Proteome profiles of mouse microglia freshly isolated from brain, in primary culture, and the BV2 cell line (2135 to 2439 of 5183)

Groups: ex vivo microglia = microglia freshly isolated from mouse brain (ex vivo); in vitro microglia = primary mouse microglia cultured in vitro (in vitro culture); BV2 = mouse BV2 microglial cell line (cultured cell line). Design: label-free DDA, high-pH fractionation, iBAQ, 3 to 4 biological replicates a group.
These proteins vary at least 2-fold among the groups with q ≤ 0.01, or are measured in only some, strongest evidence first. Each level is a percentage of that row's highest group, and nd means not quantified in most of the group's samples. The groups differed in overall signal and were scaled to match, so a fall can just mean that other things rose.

Gene	Protein name	ex vivo microglia	in vitro microglia	BV2
Itpripl1	Inositol 1,4,5-trisphosphate receptor-interacting protein-like 1	100	nd	6
E2f4	Transcription factor E2F4	100	14	48
Pa2g4	Proliferation-associated protein 2G4	22	35	100
Ctsd	Cathepsin D	51	100	22
Atic	Bifunctional purine biosynthesis protein ATIC	22	36	100
Chuk	Inhibitor of nuclear factor kappa-B kinase subunit alpha	17	99	100
Mrfap1	MORF4 family-associated protein 1	100	nd	11
Tyw5	tRNA wybutosine-synthesizing protein 5	25	8	100
Tbpl1	TATA box-binding protein-like 1	100	23	16
Rad50	DNA repair protein RAD50	100	16	35
Mast3	Microtubule-associated serine/threonine-protein kinase 3	8	28	100
Nepro	Nucleolus and neural progenitor protein	89	9	100
Snapin	SNARE-associated protein Snapin	26	10	100
Rrbp1	Ribosome-binding protein 1	100	99	26
Kdm4b	Lysine-specific demethylase 4B	100	22	10
Cpsf2	Cleavage and polyadenylation specificity factor subunit 2	100	14	48
Smg7	Nonsense-mediated mRNA decay factor SMG7	41	11	100
Emilin2	EMILIN-2	nd	9	100
Wipf1	WAS/WASL-interacting protein family member 1	47	100	21
Fam120c	Constitutive coactivator of PPAR-gamma-like protein 2	100	35	15
Mrpl17	Large ribosomal subunit protein bL17m	13	41	100
Erbin	Erbin	16	100	54
Rbm17	Splicing factor 45	100	20	32
R3hcc1l	Coiled-coil domain-containing protein R3HCC1L	4	15	100
Cct3	T-complex protein 1 subunit gamma	24	59	100
Nadk	NAD kinase	13	100	47
Ltc4s	Leukotriene C4 synthase	100	14	nd
Ngdn	Neuroguidin	71	15	100
Khsrp	Far upstream element-binding protein 2	100	28	24
Pcyox1	Prenylcysteine oxidase 1	59	100	18
Champ1	Chromosome alignment-maintaining phosphoprotein 1	100	13	35
Gnai1	Guanine nucleotide-binding protein G(i) subunit alpha-1	100	8	nd
Scaf11	SR-related CTD-associated factor 11	100	16	24
Pagr1a	PAXIP1-associated glutamate-rich protein 1A	100	nd	11
Polr3a	DNA-directed RNA polymerase	100	14	71
Rbbp5	Retinoblastoma-binding protein 5	100	18	17
Nktr	NK-tumor recognition protein	100	12	12
Ints2	Integrator complex subunit 2	100	9	33
Mknk1	MAP kinase-interacting serine/threonine-protein kinase 1	100	91	19
Rbm5	RNA-binding protein 5	100	15	16
Thoc2	THO complex subunit 2	100	20	32
Tapbpl	Tapasin-related protein	50	100	10
Icam1	Intercellular adhesion molecule 1	15	100	29
Pfkfb2	6-phosphofructo-2-kinase/fructose-2,6-bisphosphatase 2	14	19	100
Fn3krp	Ketosamine-3-kinase	100	25	11
Ptprj	Receptor-type tyrosine-protein phosphatase eta	18	100	45
Plxdc1	Plexin domain-containing protein 1	6	99	100
Sf3b6	Splicing factor 3B subunit 6	100	15	32
Tmod1	Tropomodulin-1	11	51	100
Pds5b	Sister chromatid cohesion protein PDS5 homolog B	100	18	20
D3Ertd751e	UPF0462 protein C4orf33 homolog	100	10	14
Snrnp40	U5 small nuclear ribonucleoprotein 40 kDa protein	100	25	30
Mrpl32	Large ribosomal subunit protein bL32m	7	28	100
Pphln1	Periphilin-1	100	nd	14
Hspa14	Heat shock 70 kDa protein 14	21	29	100
Actg1	Actin, cytoplasmic 2	17	100	11
Rnf2	E3 ubiquitin-protein ligase RING2	100	21	30
Ddx51	ATP-dependent RNA helicase DDX51	61	7	100
Larp4	La-related protein 4	19	30	100
Mtmr14	Phosphatidylinositol-3,5-bisphosphate 3-phosphatase MTMR14	11	100	79
Wdr70	WD repeat-containing protein 70	100	15	42
Cstb	Cystatin-B	24	100	72
Mrgbp	MRG/MORF4L-binding protein	100	11	31
Stub1	E3 ubiquitin-protein ligase CHIP	13	30	100
Gadd45gip1	Large ribosomal subunit protein mL64	17	29	100
Mbd2	Methyl-CpG-binding domain protein 2	100	23	15
Tmem179b	Transmembrane protein 179B	7	100	11
Elp4	Elongator complex protein 4	10	24	100
Cdc5l	Cell division cycle 5-like protein	100	23	36
Smim20	Small integral membrane protein 20	12	nd	100
Hspd1	60 kDa heat shock protein, mitochondrial	23	36	100
Atp6v0a1	V-type proton ATPase 116 kDa subunit a 1	24	85	100
Ifnar2	Interferon alpha/beta receptor 2	45	100	7
Ddx24	ATP-dependent RNA helicase DDX24	43	14	100
Iws1	Protein IWS1 homolog	100	24	17
Ttpal	Alpha-tocopherol transfer protein-like	12	11	100
Klhdc4	Kelch domain-containing protein 4	17	15	100
Rpp38	Ribonuclease P protein subunit p38	54	12	100
Aldh1b1	Aldehyde dehydrogenase X, mitochondrial	7	83	100
Ipo11	Importin-11	25	18	100
Phf6	PHD finger protein 6	100	9	57
Slc6a9	Sodium- and chloride-dependent glycine transporter 1	100	nd	10
Pccb	Propionyl-CoA carboxylase beta chain, mitochondrial	100	79	22
Mlec	Malectin	100	75	18
Eif4e2	Eukaryotic translation initiation factor 4E type 2	21	73	100
Tmem50a	Transmembrane protein 50A	10	100	17
FRRS1	Ferric-chelate reductase 1	13	100	57
Man2b1	Lysosomal alpha-mannosidase	39	100	22
Ddx56	Probable ATP-dependent RNA helicase DDX56	73	18	100
Nup155	Nuclear pore complex protein Nup155	100	22	66
Scarb1	Scavenger receptor class B member 1	nd	7	100
Hirip3	HIRA-interacting protein 3	15	nd	100
Hdac2	Histone deacetylase 2	100	15	40
Arhgef6	Rho guanine nucleotide exchange factor 6	100	83	22
Psme1	Proteasome activator complex subunit 1	71	100	26
Yju2	Splicing factor YJU2	100	13	40
Qrsl1	Glutamyl-tRNA(Gln) amidotransferase subunit A, mitochondrial	27	10	100
Mafg	Transcription factor MafG	100	31	20
Polr2h	DNA-directed RNA polymerases I, II, and III subunit RPABC3	100	22	61
Sqle	Squalene monooxygenase	nd	14	100
Supt6h	Transcription elongation factor SPT6	100	23	23
Ptbp3	Polypyrimidine tract-binding protein 3	100	39	18
Sil1	Nucleotide exchange factor SIL1	14	98	100
Als2cl	ALS2 C-terminal-like protein	nd	7	100
Ybx3	Y-box-binding protein 3	21	51	100
Yaf2	YY1-associated factor 2	100	nd	10
Dhx9	ATP-dependent RNA helicase A	100	28	24
Cript	Cysteine-rich PDZ-binding protein	100	37	10
Plgrkt	Plasminogen receptor (KT)	12	100	28
Itsn2	Intersectin-2	19	100	57
Fcho2	F-BAR domain only protein 2	14	100	34
Dhrs1	Dehydrogenase/reductase SDR family member 1	100	87	18
Wdr3	WD repeat-containing protein 3	38	15	100
Cyp51a1	Lanosterol 14-alpha demethylase	7	100	17
Adam8	Disintegrin and metalloproteinase domain-containing protein 8	nd	100	8
Prmt5	Protein arginine N-methyltransferase 5	15	33	100
Mtrex	Exosome RNA helicase MTR4	100	23	41
Api5	Apoptosis inhibitor 5	100	25	35
Msmo1	Methylsterol monooxygenase 1	16	64	100
Blvrb	Flavin reductase (NADPH)	23	100	22
Zcchc8	Zinc finger CCHC domain-containing protein 8	100	19	26
Thap12	52 kDa repressor of the inhibitor of the protein kinase	100	nd	11
Mak16	Protein MAK16 homolog	30	13	100
Clpp	ATP-dependent Clp protease proteolytic subunit, mitochondrial	19	14	100
Nsun4	5-cytosine rRNA methyltransferase NSUN4	8	21	100
Scmh1	Polycomb protein SCMH1	100	nd	6
Ptk2	Focal adhesion kinase 1	10	27	100
Pus7	Pseudouridylate synthase 7 homolog	83	17	100
Tcf20	Transcription factor 20	100	9	13
Kars1	Lysine--tRNA ligase	22	63	100
Lonp1	Lon protease homolog, mitochondrial	24	50	100
Smc1b	Structural maintenance of chromosomes protein 1B	100	13	nd
Cpsf1	Cleavage and polyadenylation specificity factor subunit 1	100	23	21
Mepce	7SK snRNA methylphosphate capping enzyme	100	17	39
Mphosph6	M-phase phosphoprotein 6	100	12	55
Lair1	Leukocyte-associated immunoglobulin-like receptor 1	14	100	6
Angptl2	Angiopoietin-related protein 2	nd	10	100
Rtn4ip1	NAD(P)H oxidoreductase RTN4IP1, mitochondrial	14	32	100
Ube2j1	Ubiquitin-conjugating enzyme E2 J1	100	76	23
Foxk1	Forkhead box protein K1	100	17	21
Tmem177	Transmembrane protein 177	10	nd	100
Acp5	Tartrate-resistant acid phosphatase type 5	nd	17	100
Etv6	Transcription factor ETV6	100	90	22
Cotl1	Coactosin-like protein	52	100	23
Mrpl34	Large ribosomal subunit protein bL34m	7	nd	100
Tmod3	Tropomodulin-3	18	100	50
Flii	Protein flightless-1 homolog	18	100	65
Adissp	Adipose-secreted signaling protein	15	28	100
Slmap	Sarcolemmal membrane-associated protein	100	38	18
Smox	Spermine oxidase	100	45	7
Rbm25	RNA-binding protein 25	100	24	30
Ccdc137	Coiled-coil domain-containing protein 137	96	10	100
Tmem144	Transmembrane protein 144	73	12	100
Mcl1	Induced myeloid leukemia cell differentiation protein Mcl-1 homolog	20	100	68
Rnf135	E3 ubiquitin-protein ligase RNF135	84	100	10
Smurf2	E3 ubiquitin-protein ligase SMURF2	100	35	9
Hnrnpf	Heterogeneous nuclear ribonucleoprotein F	100	26	29
Cdk19	Cyclin-dependent kinase 19	100	13	10
Cbx3	Chromobox protein homolog 3	100	21	22
Tardbp	TAR DNA-binding protein 43	100	32	26
Supv3l1	ATP-dependent RNA helicase SUPV3L1, mitochondrial	17	19	100
Wbp4	WW domain-binding protein 4	100	11	53
Pitrm1	Presequence protease, mitochondrial	22	42	100
Cep41	Centrosomal protein of 41 kDa	100	11	52
Dr1	Protein Dr1	100	14	23
Zw10	Centromere/kinetochore protein zw10 homolog	18	28	100
Epsti1	Epithelial-stromal interaction protein 1	100	10	nd
Aff1	AF4/FMR2 family member 1	100	nd	12
Lrrc40	Leucine-rich repeat-containing protein 40	29	21	100
Herc1	HECT-type E3 ubiquitin transferase	10	5	100
Srsf1	Serine/arginine-rich splicing factor 1	100	26	24
Pygm	Glycogen phosphorylase, muscle form	100	24	nd
Nfam1	NFAT activation molecule 1	71	100	18
Ddx17	Probable ATP-dependent RNA helicase DDX17	100	28	23
Tcf12	Transcription factor 12	100	nd	13
Rsrp1	Arginine/serine-rich protein 1	100	nd	8
Exosc5	Exosome complex component RRP46	100	21	43
Necap1	Adaptin ear-binding coat-associated protein 1	19	51	100
Asb6	Ankyrin repeat and SOCS box protein 6	7	8	100
Homer3	Homer protein homolog 3	14	63	100
Larp7	La-related protein 7	100	16	37
Rbbp9	Serine hydrolase RBBP9	100	11	12
Coro2a	Coronin-2A	19	100	27
Timm17a	Mitochondrial import inner membrane translocase subunit Tim17-A	nd	16	100
Mrps22	Small ribosomal subunit protein mS22	15	26	100
Kmt2a	Histone-lysine N-methyltransferase 2A	100	nd	4
Thumpd1	THUMP domain-containing protein 1	100	20	54
Bsg	Basigin	18	83	100
Wdtc1	WD and tetratricopeptide repeats protein 1	nd	10	100
Dync1li1	Cytoplasmic dynein 1 light intermediate chain 1	22	100	75
Prpf38b	Pre-mRNA-splicing factor 38B	100	14	14
Mrpl9	Large ribosomal subunit protein bL9m	11	26	100
Slc35a1	CMP-sialic acid transporter	100	nd	11
Mrps35	Small ribosomal subunit protein mS35	14	24	100
Mycbp	c-Myc-binding protein	67	16	100
Smcr8	Guanine nucleotide exchange protein SMCR8	20	100	86
Csf2ra	Granulocyte-macrophage colony-stimulating factor receptor subunit alpha	nd	100	6
Zbtb1	Zinc finger and BTB domain-containing protein 1	100	8	nd
Senp6	Sentrin-specific protease 6	100	nd	8
Picalm	Phosphatidylinositol-binding clathrin assembly protein	60	100	26
Fh	Fumarate hydratase, mitochondrial	24	34	100
Tmem106a	Transmembrane protein 106A	14	100	92
Cacna2d1	Voltage-dependent calcium channel subunit alpha-2/delta-1	6	100	nd
Nfia	Nuclear factor 1 A-type	100	14	12
Ccdc12	Coiled-coil domain-containing protein 12	100	19	20
Prpf38a	Pre-mRNA-splicing factor 38A	100	19	18
Ddx21	Nucleolar RNA helicase 2	100	21	80
Haus7	HAUS augmin-like complex subunit 7	6	nd	100
Sirt3	NAD-dependent protein deacetylase sirtuin-3	nd	100	6
Trmt6	tRNA (adenine(58)-N(1))-methyltransferase non-catalytic subunit TRM6	100	22	67
Kpna4	Importin subunit alpha-3	100	21	21
Chd4	Chromodomain-helicase-DNA-binding protein 4	100	23	24
Gch1	GTP cyclohydrolase 1	nd	100	6
Ube2h	Ubiquitin-conjugating enzyme E2 H	49	100	19
Fkbp10	Peptidyl-prolyl cis-trans isomerase FKBP10	7	100	nd
Stim1	Stromal interaction molecule 1	50	100	22
Sestd1	SEC14 domain and spectrin repeat-containing protein 1	nd	11	100
Csnk1g3	Casein kinase I isoform gamma-3	8	100	11
Hps1	BLOC-3 complex member HPS1	100	28	16
Rpusd4	Pseudouridylate synthase RPUSD4, mitochondrial	6	nd	100
Ino80	Chromatin-remodeling ATPase INO80	100	12	33
Cwc25	Pre-mRNA-splicing factor CWC25 homolog	100	11	24
Mapk1	Mitogen-activated protein kinase 1	100	91	24
Q8K039	Uncharacterized protein KIAA1143 homolog	100	9	9
Map2k3	Dual specificity mitogen-activated protein kinase kinase 3	15	100	35
Atp2c1	Calcium-transporting ATPase type 2C member 1	78	100	15
Trafd1	TRAF-type zinc finger domain-containing protein 1	88	100	16
Fam98b	Protein FAM98B	100	28	24
Ociad2	OCIA domain-containing protein 2	100	9	nd
Smarca5	SWI/SNF-related matrix-associated actin-dependent regulator of chromatin subfamily A member 5	100	28	22
Gnai2	Guanine nucleotide-binding protein G(i) subunit alpha-2	77	100	27
Eif4a1	Eukaryotic initiation factor 4A-I	28	90	100
Nacc1	Nucleus accumbens-associated protein 1	100	28	8
Ctsc	Dipeptidyl peptidase 1	17	100	27
Anxa4	Annexin A4	26	98	100
Phf23	PHD finger protein 23	100	15	27
Alg10b	Dol-P-Glc:Glc(2)Man(9)GlcNAc(2)-PP-Dol alpha-1,2-glucosyltransferase	34	100	8
Bcap29	B-cell receptor-associated protein 29	30	14	100
Arhgap45	Rho GTPase-activating protein 45	73	100	23
Hcfc2	Host cell factor 2	100	12	15
Get4	Golgi to ER traffic protein 4 homolog	20	75	100
Wdr5	WD repeat-containing protein 5	100	22	36
Purb	Transcriptional regulator protein Pur-beta	100	28	24
Bcl9l	B-cell CLL/lymphoma 9-like protein	100	9	nd
Rfx7	DNA-binding protein RFX7	100	nd	6
Cxcl14	C-X-C motif chemokine 14	nd	100	8
Capza2	F-actin-capping protein subunit alpha-2	64	100	26
Eefsec	Selenocysteine-specific elongation factor	100	23	32
Stard4	StAR-related lipid transfer protein 4	nd	10	100
Sbno1	Protein strawberry notch homolog 1	100	15	45
Kansl1	KAT8 regulatory NSL complex subunit 1	100	11	11
Pop5	Ribonuclease P/MRP protein subunit POP5	22	7	100
Bcas3	BCAS3 microtubule associated cell migration factor	18	25	100
Eps15l1	Epidermal growth factor receptor substrate 15-like 1	19	100	55
Med17	Mediator of RNA polymerase II transcription subunit 17	100	11	53
Fen1	Flap endonuclease 1	74	23	100
Mrps30	Large ribosomal subunit protein mL65	13	28	100
Ptma	Prothymosin alpha	100	19	49
Lsm1	U6 snRNA-associated Sm-like protein LSm1	6	nd	100
Hnrnpa1	Heterogeneous nuclear ribonucleoprotein A1	100	25	28
Ercc5	DNA excision repair protein ERCC-5	100	nd	12
Lrpprc	Leucine-rich PPR motif-containing protein, mitochondrial	24	29	100
Arl6ip4	ADP-ribosylation factor-like protein 6-interacting protein 4	100	19	22
Tmem126b	Complex I assembly factor TMEM126B, mitochondrial	6	29	100
Lamc1	Laminin subunit gamma-1	6	100	76
Actr8	Actin-related protein 8	100	14	18
Rai1	Retinoic acid-induced protein 1	100	nd	11
Fiz1	Flt3-interacting zinc finger protein 1	100	11	18
Heatr5a	HEAT repeat-containing protein 5A	100	65	19
Prmt6	Protein arginine N-methyltransferase 6	9	16	100
Rcl1	RNA 3'-terminal phosphate cyclase-like protein	49	20	100
Ift80	Intraflagellar transport protein 80 homolog	7	nd	100
Atox1	Copper transport protein ATOX1	100	21	45
Slc41a3	Solute carrier family 41 member 3	100	69	10
Rnf114	E3 ubiquitin-protein ligase RNF114	100	27	25
Hmga2	High mobility group protein HMGI-C	nd	15	100
Fam118b	Protein FAM118B	100	12	90
Slc9a6	Sodium/hydrogen exchanger 6	15	100	67
Senp3	Sentrin-specific protease 3	91	18	100
Mcrip2	MAPK regulated corepressor interacting protein 2	8	nd	100
Spint1	Kunitz-type protease inhibitor 1	9	100	nd
Fra10ac1	Protein FRA10AC1 homolog	100	9	63
Cd81	CD81 antigen	16	100	13
Ccnt2	Cyclin-T2	100	nd	12
Lmf1	Lipase maturation factor 1	100	48	14
Kif16b	Kinesin-like protein KIF16B	5	31	100
Hspa1b	Heat shock 70 kDa protein 1B	27	100	8
Rdh13	Retinol dehydrogenase 13	9	44	100
Uqcrh	Cytochrome b-c1 complex subunit 6, mitochondrial	66	13	100
Atp1b1	Sodium/potassium-transporting ATPase subunit beta-1	100	25	nd
Baz2a	Bromodomain adjacent to zinc finger domain protein 2A	100	12	86
Ppan	Suppressor of SWI4 1 homolog	20	12	100
Syf2	Pre-mRNA-splicing factor SYF2	100	15	24
Nle1	Notchless protein homolog 1	19	14	100
Nbeal2	Neurobeachin-like protein 2	8	100	73
Cmtm6	CKLF-like MARVEL transmembrane domain-containing protein 6	81	100	7
Commd9	COMM domain-containing protein 9	69	15	100
Prp4k	Serine/threonine-protein kinase PRP4 homolog	100	27	22
Nip7	60S ribosome subunit biogenesis protein NIP7 homolog	33	18	100
Gtf3c4	General transcription factor 3C polypeptide 4	100	17	34
Nudt21	Cleavage and polyadenylation specificity factor subunit 5	100	25	27
Spcs3	Signal peptidase complex subunit 3	100	78	23
Prmt3	Protein arginine N-methyltransferase 3	8	31	100
Srgap2	SLIT-ROBO Rho GTPase-activating protein 2	100	67	25
Arhgap5	Rho GTPase-activating protein 5	100	31	21